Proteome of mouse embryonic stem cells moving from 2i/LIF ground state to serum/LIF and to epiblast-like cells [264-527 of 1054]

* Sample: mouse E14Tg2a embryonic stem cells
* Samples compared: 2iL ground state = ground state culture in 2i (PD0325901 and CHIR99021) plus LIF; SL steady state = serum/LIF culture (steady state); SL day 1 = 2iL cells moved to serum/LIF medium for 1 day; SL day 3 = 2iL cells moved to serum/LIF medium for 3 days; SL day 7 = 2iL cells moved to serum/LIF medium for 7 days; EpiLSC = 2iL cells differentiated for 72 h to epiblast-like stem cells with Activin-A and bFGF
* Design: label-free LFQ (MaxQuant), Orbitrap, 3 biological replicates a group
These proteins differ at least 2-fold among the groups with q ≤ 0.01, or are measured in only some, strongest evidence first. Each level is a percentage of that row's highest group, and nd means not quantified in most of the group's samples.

| Gene name | Name | 2iL ground state | SL steady state | SL day 1 | SL day 3 | SL day 7 | EpiLSC |
| --- | --- | --- | --- | --- | --- | --- | --- |
| Hmgn5 | High mobility group nucleosome-binding domain-containing protein 5 | 45 | 92 | 24 | 37 | 100 | 75 |
| Bcam | Basal cell adhesion molecule | 29 | 100 | 78 | 53 | 44 | 66 |
| Usp26 | Ubiquitin carboxyl-terminal hydrolase 26 | nd | 30 | nd | 16 | 56 | 100 |
| Mthfd2 | Bifunctional methylenetetrahydrofolate dehydrogenase/cyclohydrolase, mitochondrial | 30 | 44 | 63 | 78 | 100 | 94 |
| Cdkn2a | Tumor suppressor ARF | 80 | 20 | 86 | 92 | 75 | 100 |
| Dhcr7 | 7-dehydrocholesterol reductase | 96 | 32 | 38 | 51 | 67 | 100 |
| Add1 | Alpha-adducin | 100 | 35 | 37 | 28 | 35 | 39 |
| Cemip2 | Cell surface hyaluronidase | 23 | 50 | 39 | 51 | 100 | 91 |
| Gna13 | Guanine nucleotide-binding protein subunit alpha-13 | 100 | 34 | 53 | 31 | 37 | 35 |
| Acsl1 | Long-chain-fatty-acid--CoA ligase 1 | 100 | 32 | 77 | 61 | 61 | 52 |
| Arpc1a | Actin-related protein 2/3 complex subunit 1A | 24 | 100 | 49 | 43 | 79 | 34 |
| Fdft1 | Squalene synthase | 74 | 28 | 34 | 42 | 48 | 100 |
| Gstp1 | Glutathione S-transferase P 1 | 100 | 26 | 59 | 78 | 56 | 93 |
| Slc7a3 | Cationic amino acid transporter 3 | 29 | 75 | 100 | 63 | 55 | 69 |
| Dhdh | Trans-1,2-dihydrobenzene-1,2-diol dehydrogenase | 20 | 42 | 16 | 38 | 37 | 100 |
| Zfp936 | Zinc finger protein 936 | 54 | 48 | 100 | 62 | 23 | 27 |
| Pycr1 | Pyrroline-5-carboxylate reductase 1, mitochondrial | 63 | 25 | 100 | 46 | 53 | 58 |
| Odc1 | Ornithine decarboxylase | nd | 19 | 100 | 29 | 27 | 30 |
| Pkn1 | Serine/threonine-protein kinase N1 | 100 | 23 | 62 | 38 | 38 | 46 |
| Myo6 | Unconventional myosin-VI | 72 | nd | 65 | 27 | 100 | 22 |
| Gipc1 | PDZ domain-containing protein GIPC1 | 100 | 34 | 83 | 71 | 63 | 97 |
| Ddah1 | N(G),N(G)-dimethylarginine dimethylaminohydrolase 1 | 84 | 78 | 100 | 39 | 56 | 36 |
| Sord | Sorbitol dehydrogenase | 33 | 16 | 43 | 94 | 100 | 65 |
| Lamp2 | Lysosome-associated membrane glycoprotein 2 | 100 | 36 | 16 | 17 | 20 | 14 |
| Slc12a7 | Solute carrier family 12 member 7 | 100 | 24 | 45 | 28 | 43 | 25 |
| Decr1 | 2,4-dienoyl-CoA reductase [(3E)-enoyl-CoA-producing], mitochondrial | 48 | 100 | 18 | 14 | 68 | 30 |
| Reep6 | Receptor expression-enhancing protein 6 | 27 | 61 | 61 | 79 | 100 | 59 |
| Vcl | Vinculin | 51 | 100 | 69 | 43 | 75 | 51 |
| Galk1 | Galactokinase | 44 | 73 | 38 | 64 | 100 | 75 |
| Mme | Neprilysin | 42 | 45 | 100 | 26 | 38 | 25 |
| Ube2c | Ubiquitin-conjugating enzyme E2 C | 51 | 56 | 100 | 43 | 41 | 40 |
| Fblim1 | Filamin-binding LIM protein 1 | 62 | 100 | 64 | 42 | 64 | 33 |
| Tubb6 | Tubulin beta-6 chain | 37 | 100 | 53 | 45 | 90 | 65 |
| Fdps | Farnesyl pyrophosphate synthase | 78 | 56 | 41 | 64 | 86 | 100 |
| Mlec | Malectin | 100 | 49 | 67 | 39 | 43 | 39 |
| Cep55 | Centrosomal protein of 55 kDa | 100 | 36 | 78 | 34 | 44 | 36 |
| Baiap2 | BAR/IMD domain-containing adapter protein 2 | 41 | 60 | 100 | 49 | 33 | 26 |
| Marcks | Myristoylated alanine-rich C-kinase substrate | 42 | 100 | 38 | 31 | 61 | 48 |
| Suclg2 | Succinate--CoA ligase [GDP-forming] subunit beta, mitochondrial | 87 | 39 | 75 | 100 | 91 | 92 |
| Ebp | 3-beta-hydroxysteroid-Delta(8),Delta(7)-isomerase | 100 | 63 | 54 | 36 | 31 | 34 |
| Psat1 | Phosphoserine aminotransferase | 40 | 100 | 51 | 53 | 75 | 55 |
| Nudt9 | ADP-ribose pyrophosphatase, mitochondrial | 26 | 80 | 100 | 70 | 40 | 76 |
| Tet2 | Methylcytosine dioxygenase TET2 | 79 | 100 | 81 | 39 | 46 | 26 |
| Ppm1a | Protein phosphatase 1A | 46 | 36 | 45 | 80 | 100 | 61 |
| Endog | Endonuclease G, mitochondrial | 63 | 18 | 100 | 86 | 62 | 75 |
| Actn4 | Alpha-actinin-4 | 43 | 100 | 92 | 85 | 85 | 83 |
| Ralb | Ras-related protein Ral-B | 100 | 36 | 42 | 36 | 49 | 34 |
| Calu | Calumenin | 100 | 38 | 93 | 56 | 61 | 61 |
| Mt2 | Metallothionein-2 | 97 | 36 | 27 | 38 | 25 | 100 |
| Jarid2 | Protein Jumonji | 35 | 58 | 100 | 66 | 65 | 41 |
| Glud1 | Glutamate dehydrogenase 1, mitochondrial | 55 | 42 | 100 | 69 | 58 | 86 |
| Atl2 | Atlastin-2 | 30 | 56 | 100 | 70 | 57 | 57 |
| Upp1 | Uridine phosphorylase 1 | 100 | 41 | 72 | 98 | 79 | 45 |
| Tcl1a | T-cell leukemia/lymphoma protein 1A | 100 | 20 | nd | nd | 18 | nd |
| Hnrnph3 | Heterogeneous nuclear ribonucleoprotein H3 | 31 | 100 | 41 | 45 | 54 | 79 |
| Gcdh | Glutaryl-CoA dehydrogenase, mitochondrial | 100 | 32 | 71 | 57 | 59 | 53 |
| Arvcf | Splicing regulator ARVCF | 100 | 26 | 82 | 47 | 53 | 83 |
| Jmjd1c | Probable JmjC domain-containing histone demethylation protein 2C | 29 | 100 | 74 | 54 | 51 | 59 |
| Man2a1 | Alpha-mannosidase 2 | 100 | 22 | 43 | 26 | 27 | 26 |
| Aebp2 | Zinc finger protein AEBP2 | 69 | 27 | 100 | 64 | 60 | 45 |
| Isyna1 | Inositol-3-phosphate synthase 1 | 40 | 39 | 36 | 85 | 66 | 100 |
| Lyar | Cell growth-regulating nucleolar protein | 46 | 89 | 65 | 94 | 90 | 100 |
| Sccpdh | Saccharopine dehydrogenase-like oxidoreductase | 100 | 12 | 28 | nd | nd | nd |
| Clic1 | Chloride intracellular channel protein 1 | 93 | 100 | 66 | 36 | 73 | 48 |
| Myh9 | Myosin-9 | 47 | 100 | 58 | 51 | 85 | 53 |
| Bcl2l14 | Apoptosis facilitator Bcl-2-like protein 14 | 100 | nd | 27 | nd | 20 | 31 |
| Cycs | Cytochrome c, somatic | 100 | 39 | 80 | 68 | 45 | 94 |
| Septin1 | Septin-1 | 39 | 52 | 100 | 47 | 32 | 29 |
| Bex1 | Protein BEX1 | nd | 97 | 100 | nd | 16 | nd |
| Sars1 | Serine--tRNA ligase, cytoplasmic | 61 | 100 | 43 | 66 | 86 | 73 |
| Pipox | Peroxisomal sarcosine oxidase | 100 | 39 | 92 | 98 | 80 | 100 |
| Bst2 | Bone marrow stromal antigen 2 | 34 | 52 | 38 | 62 | 100 | 69 |
| Myo1e | Unconventional myosin-Ie | 87 | 37 | 100 | 44 | 53 | 51 |
| Serpinb1a | Leukocyte elastase inhibitor A | 100 | nd | 27 | nd | nd | nd |
| Akr1b1 | Aldo-keto reductase family 1 member B1 | 46 | 63 | 90 | 100 | 74 | 76 |
| Phf6 | PHD finger protein 6 | 34 | 85 | 100 | 65 | 79 | 66 |
| H2afy2 | Histone H2A | 100 | 36 | 45 | 29 | 41 | 51 |
| Pgm1 | Phosphoglucomutase-1 | 52 | 72 | 38 | 70 | 100 | 64 |
| Pycr3 | Pyrroline-5-carboxylate reductase 3 | 30 | 100 | 77 | 91 | 88 | 99 |
| Csrp2 | Cysteine and glycine-rich protein 2 | 41 | 100 | 80 | 65 | 97 | 90 |
| Cdyl2 | Chromodomain Y-like protein 2 | 92 | 22 | 100 | 32 | 46 | 27 |
| Yes1 | Tyrosine-protein kinase Yes | 100 | 74 | 60 | 41 | 45 | 33 |
| Aldh9a1 | 4-trimethylaminobutyraldehyde dehydrogenase | 65 | 71 | 41 | 66 | 100 | 91 |
| Hsd17b14 | L-fucose dehydrogenase | 100 | 54 | nd | 47 | 69 | 28 |
| Ly75 | Lymphocyte antigen 75 | 70 | 100 | 33 | 19 | 22 | nd |
| Psme1 | Proteasome activator complex subunit 1 | 85 | 100 | 39 | 44 | 75 | 72 |
| Gab1 | GRB2-associated-binding protein 1 | 48 | 34 | 100 | 52 | 48 | 74 |
| Ldha | L-lactate dehydrogenase A chain | 49 | 97 | 46 | 100 | 87 | 63 |
| Cryab | Alpha-crystallin B chain | nd | 100 | 21 | nd | nd | nd |
| Zfp640 |  | 100 | 29 | 75 | 74 | 30 | 43 |
| Hspa1b/Hspa1a | Heat shock 70 kDa protein 1B | 36 | 83 | 47 | 56 | 100 | 92 |
| Tigar | Fructose-2,6-bisphosphatase TIGAR | 100 | 37 | 72 | 44 | 55 | 44 |
| Slc2a1 | Solute carrier family 2, facilitated glucose transporter member 1 | 39 | 63 | 41 | 62 | 100 | 40 |
| Zfp57 | Zinc finger protein 57 | 52 | 98 | 100 | 55 | 55 | 35 |
| Pls1 | Plastin-1 | 29 | 31 | 60 | 82 | 100 | 48 |
| Jade3 | Protein Jade-3 | 40 | 14 | 36 | 92 | 62 | 100 |
| Amt | Aminomethyltransferase, mitochondrial | 100 | 41 | 67 | 47 | 42 | 47 |
| 5730507C01Rik | RIKEN cDNA 5730507C01 gene | 100 | 30 | 35 | nd | 23 | 23 |
| Klhl22 | Kelch-like protein 22 | 84 | 34 | 100 | 44 | 56 | 40 |
| Fhl3 | Four and a half LIM domains protein 3 | 100 | 90 | 53 | 35 | 35 | 72 |
| Etnk1 | Ethanolamine kinase 1 | 72 | 34 | 53 | 48 | 55 | 100 |
| Coro7 | Coronin-7 | 100 | 36 | 57 | 43 | 58 | 49 |
| Sun2 | SUN domain-containing protein 2 | 100 | 31 | 80 | 36 | 33 | 26 |
| Dhrs1 | Dehydrogenase/reductase SDR family member 1 | 57 | 37 | 100 | 46 | 51 | 6 |
| Plbd2 | Putative phospholipase B-like 2 | 100 | 22 | 29 | 26 | 34 | 30 |
| Ccdc43 | Coiled-coil domain-containing protein 43 | 100 | 25 | 49 | 41 | 35 | 34 |
| Amdhd2 | N-acetylglucosamine-6-phosphate deacetylase | 100 | 31 | 71 | 30 | 46 | 33 |
| Prrc1 | Protein PRRC1 | 100 | 21 | 54 | 21 | 26 | 26 |
| Paxip1 | PAX-interacting protein 1 | 100 | 27 | 48 | 34 | 28 | 33 |
| Galnt7 | N-acetylgalactosaminyltransferase 7 | 100 | 28 | 57 | 59 | 49 | 65 |
| Myl12a | Myosin, light chain 12A, regulatory, non-sarcomeric | 44 | 100 | 62 | 55 | 83 | 56 |
| Spats2 | Spermatogenesis-associated serine-rich protein 2 | 56 | 100 | 27 | 46 | 72 | 62 |
| Fkbp10 | Peptidyl-prolyl cis-trans isomerase FKBP10 | nd | 100 | nd | 21 | 41 | 27 |
| Atxn10 | Ataxin-10 | 48 | 97 | 68 | 97 | 100 | 85 |
| Vamp8 | Vesicle-associated membrane protein 8 | 92 | 28 | 52 | 35 | 100 | 53 |
| Snap47 | Synaptosomal-associated protein 47 | 32 | 89 | 91 | 74 | 100 | 86 |
| Ctsa | Lysosomal protective protein | 100 | 35 | 43 | 39 | 59 | 35 |
| Msi1 | RNA-binding protein Musashi homolog 1 | 100 | 27 | 36 | 32 | 27 | 36 |
| Map2k6 | Dual specificity mitogen-activated protein kinase kinase 6 | 100 | 23 | 35 | 48 | 24 | 59 |
| Dppa4 | Developmental pluripotency-associated protein 4 | 39 | 35 | 100 | 84 | 87 | 65 |
| Akr1b8 | Aldose reductase-related protein 2 | nd | 25 | 100 | 69 | 37 | 51 |
| Cenpv | Centromere protein V | 100 | 35 | 58 | 57 | 42 | 69 |
| Aak1 | AP2-associated protein kinase 1 | 100 | 31 | 76 | 56 | 59 | 59 |
| Nr0b1 | Nuclear receptor subfamily 0 group B member 1 | 48 | 70 | 100 | 37 | 44 | 31 |
| Arhgap8 | Rho GTPase-activating protein 8 | nd | 61 | 26 | 68 | 80 | 100 |
| Plaur | Urokinase plasminogen activator surface receptor | nd | 23 | 100 | 34 | 22 | nd |
| Kras | GTPase KRas | 100 | 17 | 44 | 22 | 38 | 41 |
| Prxl2a | Peroxiredoxin-like 2A | 100 | 77 | 71 | 31 | 84 | 41 |
| Pgm2 | Phosphopentomutase | 100 | 36 | 74 | 38 | 51 | 39 |
| Snx6 | Sorting nexin-6 | 100 | 75 | 70 | 35 | 71 | 46 |
| Metap2 | Methionine aminopeptidase 2 | 44 | 91 | 87 | 53 | 58 | 100 |
| Ckap2 | Cytoskeleton-associated protein 2 | 64 | 44 | 100 | 77 | 78 | 82 |
| Ddx21 | Nucleolar RNA helicase 2 | 49 | 100 | 66 | 87 | 80 | 74 |
| Ddah2 | Putative hydrolase DDAH2 | 91 | 100 | 46 | 45 | 63 | 40 |
| Gpx4 | Phospholipid hydroperoxide glutathione peroxidase GPX4 | 100 | 44 | 62 | 39 | 44 | 92 |
| Ppic | Peptidyl-prolyl cis-trans isomerase C | 100 | 59 | 73 | 35 | 33 | 40 |
| Abcg2 | Broad substrate specificity ATP-binding cassette transporter ABCG2 | 33 | 66 | 62 | 81 | 95 | 100 |
| Ilk | Scaffold protein ILK | 61 | 100 | 68 | 40 | 66 | 33 |
| Elf2 | ETS-related transcription factor Elf-2 | 100 | 31 | 28 | 21 | 20 | 26 |
| Blvrb | Flavin reductase (NADPH) | 100 | 36 | 46 | 35 | 44 | 35 |
| Hs1bp3 | HCLS1-binding protein 3 | 100 | 37 | 47 | 33 | 42 | 57 |
| Klhdc4 | Kelch domain-containing protein 4 | 43 | 59 | 64 | 100 | 96 | 87 |
| Gpx7 | Glutathione peroxidase 7 | 80 | 23 | 83 | 41 | 30 | 100 |
| Hmgcs1 | Hydroxymethylglutaryl-CoA synthase, cytoplasmic | 52 | 69 | 47 | 61 | 65 | 100 |
| Anxa11 | Annexin A11 | 51 | 44 | 54 | 71 | 62 | 100 |
| Wdtc1 | WD and tetratricopeptide repeats protein 1 | 81 | 41 | 100 | 88 | 66 | 89 |
| Slc25a15 | Mitochondrial ornithine transporter 1 | 95 | 38 | 100 | 100 | 79 | 93 |
| Igfbp2 | Insulin-like growth factor-binding protein 2 | 41 | 45 | 38 | 75 | 69 | 100 |
| Lcp1 | Plastin-2 | 100 | nd | 32 | nd | nd | nd |
| Ctbp2 | C-terminal-binding protein 2 | 46 | 99 | 100 | 96 | 90 | 87 |
| Baz1a | Bromodomain adjacent to zinc finger domain protein 1A | 32 | 42 | 100 | 54 | 64 | 41 |
| Dusp3 | Dual specificity protein phosphatase 3 | 34 | 64 | 71 | 95 | 100 | 84 |
| Znf326 | DBIRD complex subunit ZNF326 | 36 | 100 | 80 | 86 | 68 | 86 |
| Ctsb | Cathepsin B | 100 | 40 | 49 | 36 | 43 | 34 |
| Ndufs6 | NADH dehydrogenase [ubiquinone] iron-sulfur protein 6, mitochondrial | 100 | 17 | 42 | 25 | 45 | 63 |
| Oas1a | 2'-5'-oligoadenylate synthase 1A | 100 | 22 | 31 | 14 | 18 | nd |
| Hmga2 | High mobility group protein HMGI-C | 22 | 100 | 35 | 28 | nd | 26 |
| Elac2 | Zinc phosphodiesterase ELAC protein 2 | 48 | 59 | 77 | 100 | 74 | 85 |
| Dut | Deoxyuridine 5'-triphosphate nucleotidohydrolase | 51 | 83 | 44 | 69 | 65 | 100 |
| Irgm1 | Immunity-related GTPase family M protein 1 | 49 | 100 | 38 | 93 | 47 | 86 |
| Tecr | Very-long-chain enoyl-CoA reductase | 100 | 47 | 60 | 65 | 73 | 79 |
| Hmmr | Hyaluronan mediated motility receptor | 44 | 88 | 93 | 92 | 100 | 78 |
| Tuba4a | Tubulin alpha-4A chain | 100 | 55 | 62 | 49 | 49 | 44 |
| Pdia5 | Protein disulfide-isomerase A5 | 100 | 18 | 65 | 31 | 48 | 33 |
| Niban2 | Protein Niban 2 | 41 | 61 | 100 | 60 | 70 | 50 |
| Jmjd6 | Bifunctional arginine demethylase and lysyl-hydroxylase JMJD6 | 40 | 80 | 75 | 100 | 72 | 81 |
| Txnrd3 | Thioredoxin reductase 3 | 100 | 21 | nd | 44 | 43 | nd |
| Dppa2 | Developmental pluripotency-associated protein 2 | 74 | 40 | 100 | 90 | 92 | 52 |
| Echs1 | Enoyl-CoA hydratase, mitochondrial | 100 | 47 | 56 | 52 | 54 | 59 |
| P4ha2 | Prolyl 4-hydroxylase subunit alpha-2 | nd | 24 | 20 | 20 | 100 | 17 |
| Gcat | 2-amino-3-ketobutyrate coenzyme A ligase, mitochondrial | 100 | 43 | 54 | 36 | 50 | 37 |
| Suz12 | Polycomb protein Suz12 | 100 | 48 | 98 | 78 | 74 | 66 |
| Niban1 | Protein Niban 1 | 100 | 41 | 78 | 45 | 30 | 49 |
| Ivns1abp | Influenza virus NS1A-binding protein homolog | 63 | 100 | 60 | 53 | 66 | 33 |
| Abhd11 | sn-1-specific diacylglycerol lipase ABHD11 | 50 | 13 | 33 | 68 | nd | 100 |
| Pclaf | PCNA-associated factor | 36 | 100 | 33 | 49 | 55 | 72 |
| Lactb2 | Endoribonuclease LACTB2 | 100 | 54 | 70 | 46 | 47 | 49 |
| Mtcl3 | Microtubule cross-linking factor 3 | nd | 22 | 100 | nd | nd | nd |
| Stmn1 | Stathmin | 50 | 83 | 48 | 82 | 88 | 100 |
| Tp53bp1 | TP53-binding protein 1 | 62 | 44 | 45 | 81 | 74 | 100 |
| Ogdhl | 2-oxoglutarate dehydrogenase-like, mitochondrial | 100 | 46 | 70 | 59 | 67 | 74 |
| Galnt2 | Polypeptide N-acetylgalactosaminyltransferase 2 | 100 | 24 | 35 | 28 | 34 | 28 |
| Pck2 | Phosphoenolpyruvate carboxykinase [GTP], mitochondrial | 36 | 100 | 50 | 35 | 63 | 39 |
| Cyb5r1 | NADH-cytochrome b5 reductase 1 | 100 | 47 | 82 | 50 | 37 | 46 |
| Slc25a1 | Tricarboxylate transport protein, mitochondrial | 100 | 42 | 67 | 59 | 63 | 61 |
| Dsp | Desmoplakin | 41 | 100 | 29 | 41 | 89 | 47 |
| Inip | SOSS complex subunit C | 78 | 52 | 54 | 44 | 33 | 100 |
| Pop1 | Processing of 1, ribonuclease P/MRP family, (S. cerevisiae) | 47 | 92 | 92 | 100 | 87 | 56 |
| Ube2s | Ubiquitin-conjugating enzyme E2 S | 40 | 72 | 100 | 79 | 62 | 67 |
| Sec14l1 | SEC14-like protein 1 | 52 | 100 | 39 | 47 | 65 | 34 |
| Wnk3 | Serine/threonine-protein kinase WNK3 | nd | 24 | 44 | 49 | 100 | 56 |
| Zfp292 | Zinc finger protein 292 | 100 | 48 | 49 | 45 | 42 | 29 |
| Ugdh | UDP-glucose 6-dehydrogenase | 100 | 44 | 49 | 47 | 48 | 61 |
| Grsf1 | G-rich sequence factor 1 | 100 | 75 | 68 | 48 | 40 | 45 |
| Dock7 | Dedicator of cytokinesis protein 7 | 76 | 100 | 51 | 40 | 58 | 29 |
| Bccip | BRCA2 and CDKN1A-interacting protein | 75 | 100 | 44 | 68 | 95 | 68 |
| Cyc1 | Cytochrome c1, heme protein, mitochondrial | 100 | 51 | 54 | 59 | 49 | 62 |
| Dbi | Acyl-CoA-binding protein | 100 | 63 | 55 | 31 | 65 | 55 |
| Hsd17b10 | 3-hydroxyacyl-CoA dehydrogenase type-2 | 100 | 68 | 57 | 48 | 66 | 47 |
| Cul7 | Cullin-7 | 42 | 100 | 83 | 34 | 59 | 42 |
| Dohh | Deoxyhypusine hydroxylase | 42 | 80 | 85 | 81 | 61 | 100 |
| Irf2bpl | Probable E3 ubiquitin-protein ligase IRF2BPL | 80 | 80 | 100 | 45 | 51 | 51 |
| Slc27a2 | Long-chain fatty acid transport protein 2 | nd | 30 | 38 | 100 | 40 | 85 |
| Slc44a1 | Choline transporter-like protein 1 | 83 | 68 | 100 | 36 | 33 | 34 |
| Ubqln2 | Ubiquilin-2 | 45 | 100 | 70 | 66 | 86 | 69 |
| Txn | Thioredoxin | 100 | 63 | 69 | 41 | 57 | 66 |
| Mvd | Diphosphomevalonate decarboxylase | 88 | 45 | 61 | 72 | 99 | 100 |
| Atad1 | Outer mitochondrial transmembrane helix translocase | 40 | 55 | 66 | 75 | 58 | 100 |
| Gstm5 | Glutathione S-transferase Mu 5 | nd | 26 | nd | 20 | 100 | 35 |
| Trnt1 | CCA tRNA nucleotidyltransferase 1, mitochondrial | 77 | 43 | 65 | 80 | 74 | 100 |
| Agpat4 | 1-acyl-sn-glycerol-3-phosphate acyltransferase delta | nd | 45 | nd | 24 | 100 | 33 |
| Tubb2b | Tubulin beta-2B chain | 100 | 89 | 84 | 59 | 64 | 48 |
| Pdpk1 | 3-phosphoinositide-dependent protein kinase 1 | 100 | 43 | 43 | 37 | 56 | 32 |
| Rpp25 | Ribonuclease P protein subunit p25 | 100 | 43 | 59 | 47 | 42 | 44 |
| Tjp1 | Tight junction protein 1 | 46 | 100 | 88 | 84 | 87 | 89 |
| Cmtm7 | CKLF-like MARVEL transmembrane domain-containing protein 7 | 100 | 30 | 32 | nd | nd | nd |
| Hexa | Beta-hexosaminidase subunit alpha | 100 | 36 | 51 | 26 | 31 | 38 |
| Gja1 | Gap junction alpha-1 protein | nd | 100 | 57 | 37 | 66 | 44 |
| Sdhb | Succinate dehydrogenase [ubiquinone] iron-sulfur subunit, mitochondrial | 100 | 46 | 54 | 57 | 55 | 57 |
| H1-0 | Histone H1.0 | 45 | 100 | 34 | 31 | 59 | 30 |
| Hjurp | Holliday junction recognition protein | 34 | 91 | 76 | 57 | 52 | 100 |
| AU022252 | Uncharacterized protein C1orf50 homolog | 100 | nd | nd | 20 | 45 | 32 |
| Bend3 | BEN domain-containing protein 3 | 40 | 53 | 57 | 88 | 60 | 100 |
| Cabin1 | Calcineurin-binding protein cabin-1 | 100 | 29 | 79 | 32 | 35 | 29 |
| Fyttd1 | UAP56-interacting factor | 41 | 39 | 57 | 100 | 74 | 87 |
| Ptpn6 | Tyrosine-protein phosphatase non-receptor type 6 | 100 | 44 | 64 | 50 | 58 | 41 |
| Ddhd2 | Triacylglycerol hydrolase DDHD2 | 53 | 33 | 70 | 74 | 100 | 63 |
| Ldlr | Low-density lipoprotein receptor | 48 | 91 | 39 | 72 | 88 | 100 |
| Ireb2 | Iron-responsive element-binding protein 2 | 29 | 45 | 49 | 100 | 46 | 52 |
| Sall4 | Sal-like protein 4 | 50 | 84 | 100 | 86 | 79 | 69 |
| Akap1 | A-kinase anchor protein 1, mitochondrial | 100 | 41 | 79 | 77 | 62 | 63 |
| Use1 | Vesicle transport protein USE1 | 57 | 89 | 100 | 74 | 71 | 35 |
| Prps2 | Ribose-phosphate pyrophosphokinase 2 | 43 | 60 | 59 | 93 | 72 | 100 |
| Acads | Short-chain specific acyl-CoA dehydrogenase, mitochondrial | 100 | 42 | 67 | 55 | 47 | 52 |
| Deptor | DEP domain-containing mTOR-interacting protein | 89 | 32 | 27 | 44 | 80 | 100 |
| Cyrib | CYFIP-related Rac1 interactor B | 100 | 78 | 82 | 57 | 59 | 47 |
| Memo1 | Protein MEMO1 | 42 | 65 | 84 | 100 | 80 | 83 |
| Arih2 | E3 ubiquitin-protein ligase ARIH2 | 99 | 45 | 100 | 55 | 59 | 45 |
| Esyt1 | Extended synaptotagmin-1 | 66 | 100 | 87 | 62 | 74 | 39 |
| Pcyox1 | Prenylcysteine oxidase 1 | 100 | 38 | 92 | 81 | 91 | 91 |
| Col18a1 | Collagen alpha-1(XVIII) chain | nd | 65 | 46 | 100 | 40 | 52 |
| Acss2 | Acetyl-coenzyme A synthetase, cytoplasmic | 100 | 28 | 49 | nd | 37 | nd |
| Tfe3/Mitf | Transcription factor E3 | 36 | 64 | 47 | 100 | 78 | 78 |
| Lmo7 | LIM domain only 7 | 27 | 35 | 100 | 38 | 43 | 27 |
| Glrx | Glutaredoxin-1 | 100 | 27 | 76 | 52 | 40 | 58 |
| Suclg1 | Succinate--CoA ligase [ADP/GDP-forming] subunit alpha, mitochondrial | 82 | 44 | 86 | 100 | 74 | 90 |
| Slc38a2 | Sodium-coupled neutral amino acid symporter 2 | nd | 47 | 31 | 100 | 79 | 52 |
| Myo18a | Unconventional myosin-XVIIIa | 41 | 59 | 100 | 50 | 85 | 65 |
| Fth1 | Ferritin heavy chain | 82 | 37 | 66 | 71 | 100 | 97 |
| Ahnak2 |  | 21 | 100 | 21 | nd | 31 | 18 |
| Eif6 | Eukaryotic translation initiation factor 6 | 48 | 100 | 59 | 79 | 79 | 74 |
| Map1lc3b | Microtubule-associated protein 1 light chain 3 beta | 100 | 71 | 52 | 33 | 84 | 45 |
| Cldn6 | Claudin-6 | nd | 29 | nd | 48 | 100 | 44 |
| Nmd3 | 60S ribosomal export protein NMD3 | 49 | 100 | 71 | 87 | 86 | 74 |
| Med14 | Mediator of RNA polymerase II transcription subunit 14 | 38 | 63 | 36 | 60 | 89 | 100 |
| Chmp4c | Charged multivesicular body protein 4c | 100 | nd | 38 | 47 | nd | 34 |
| Hexim1 | Protein HEXIM1 | 48 | 100 | 96 | 63 | 57 | 48 |
| Vac14 | Protein VAC14 homolog | 100 | 45 | 63 | 67 | 67 | 60 |
| Dera | Deoxyribose-phosphate aldolase | 100 | 48 | 73 | 57 | 55 | 48 |
| Dynll2 | Dynein light chain 2, cytoplasmic | 63 | 40 | 100 | 82 | 84 | 83 |
| Tamm41 | Phosphatidate cytidylyltransferase, mitochondrial | 100 | 42 | 42 | 34 | 54 | nd |
| Reep5 | Receptor expression-enhancing protein | 59 | 100 | 49 | 26 | 66 | 43 |
| Tpi1 | Triosephosphate isomerase | 100 | 76 | 50 | 76 | 100 | 68 |
| Mkln1 | Muskelin | 36 | 75 | 100 | 61 | 61 | 52 |